## Phosphosite levels in washed human platelets over 30 minutes with an ACKR3 agonist or DMSO vehicle

ACKR3 (also called CXCR7) is an atypical chemokine receptor on platelets. Activating it is reported to redirect platelet lipid metabolism towards 12-HETrE, which signals through the Gαs-coupled prostacyclin (IP) receptor, adenylyl cyclase, cAMP and protein kinase A to inhibit platelets. Washed platelets from healthy donors were left untreated or exposed at room temperature to an ACKR3 agonist or to its DMSO vehicle for 10 seconds, 10 minutes or 30 minutes. Phosphopeptides were then enriched on Fe(III)-IMAC and quantified label-free.

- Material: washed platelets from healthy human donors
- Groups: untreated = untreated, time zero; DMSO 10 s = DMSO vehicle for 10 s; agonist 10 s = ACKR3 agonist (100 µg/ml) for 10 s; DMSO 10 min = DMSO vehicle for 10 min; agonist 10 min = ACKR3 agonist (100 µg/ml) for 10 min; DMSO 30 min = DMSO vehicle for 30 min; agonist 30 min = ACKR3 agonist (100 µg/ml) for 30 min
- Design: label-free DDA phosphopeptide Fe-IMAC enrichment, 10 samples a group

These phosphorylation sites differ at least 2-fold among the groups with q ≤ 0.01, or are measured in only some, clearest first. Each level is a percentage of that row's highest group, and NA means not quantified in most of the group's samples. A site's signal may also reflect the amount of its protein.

gene,site,accession,untreated,DMSO 10 s,agonist 10 s,DMSO 10 min,agonist 10 min,DMSO 30 min,agonist 30 min
TPD52L2,S166,O43399,100,77,82,52,57,25,36
DBNL,T291,Q9UJU6,100,69,52,37,20,23,19
BIN2,S466,Q9UBW5,35,38,41,64,56,100,92
BIN2,S263,Q9UBW5,100,91,88,58,40,54,36
C2CD5,S659,Q86YS7,100,81,85,63,70,43,46
TC2N,S83,Q8N9U0,100,71,74,58,39,35,33
BIN2,S259,Q9UBW5,100,80,74,58,38,46,33
EIF4G3,S1156,O43432,100,84,93,63,63,46,35
UFD1,S299,Q92890,100,70,66,49,34,36,39
ZYX,S344,Q15942,49,56,57,81,78,90,100
TMCC2,S462+S469,O75069,100,70,72,54,38,43,43
MYO9B,S1267+T1271,Q13459,50,50,55,79,69,99,100
F11R,S284+S287,Q9Y624,93,100,83,58,68,38,40
ARHGAP1,S51,Q07960,46,53,53,69,70,91,100
PITPNM2,S867,Q9BZ72,94,100,77,57,50,44,43
STK10,S454,O94804,47,54,51,86,68,100,89
OXSR1,S359,O95747,46,52,66,87,100,95,96
LAT2,S44,Q9GZY6,100,87,90,79,74,49,63
STAT5A,Y694,P42229,100,96,93,75,71,50,48
CAVIN2,S284+S288+S293,O95810,100,95,75,48,44,76,31
RAD23B,S160,P54727,49,57,56,81,70,100,97
ITPKB,S43+S49,P27987,56,43,47,71,77,73,100
EML3,S176,Q32P44,100,72,91,57,67,48,56
STMN1,S38,P16949,41,43,60,66,72,100,96
MAP1A,S1172,P78559,35,60,51,77,70,97,100
SKAP2,S5+S8,O75563,43,38,29,53,40,79,100
CAVIN2,S293+T296,O95810,100,84,80,61,62,61,48
FGD3,S56,Q5JSP0,50,66,47,69,63,100,92
TNIK,S560,Q9UKE5,48,61,59,79,77,99,100
DAPP1,S276,Q9UN19,100,90,79,74,44,63,49
DYNC1LI1,T513+T515,Q9Y6G9,46,44,46,53,71,83,100
CTTN,S261,Q14247,67,88,100,69,75,43,45
TNIK,S764,Q9UKE5,44,54,55,80,59,96,100
SYK,S297,P43405,100,83,80,68,53,54,44
PRKCB/PRKCA,T500,P05771,40,85,62,84,100,74,95
ARAP1,S428,Q96P48,41,62,56,81,45,100,66
KIF2A,S100,O00139,100,60,69,49,49,43,48
OPHN1,S703,O60890,100,76,69,64,49,56,50
PIP4P2,S47,Q8N4L2,66,45,44,58,82,78,100
SLC2A3,S485,P11169,43,59,54,73,68,86,100
PPP1R18,S490,Q6NYC8,49,49,53,100,75,67,85
PHACTR2,S522,O75167,85,87,100,81,61,71,49

Most sites that vary follow incubation time, and the vehicle and agonist arms track each other closely. BIN2 S259 and S263, DBNL T291 and TPD52L2 S166 fall from the untreated state to 30 minutes, while zyxin S344, stathmin S38 and MYO9B S1267+T1271 rise. The pattern therefore mostly reflects platelets resting in buffer, or the vehicle, over time rather than the agonist.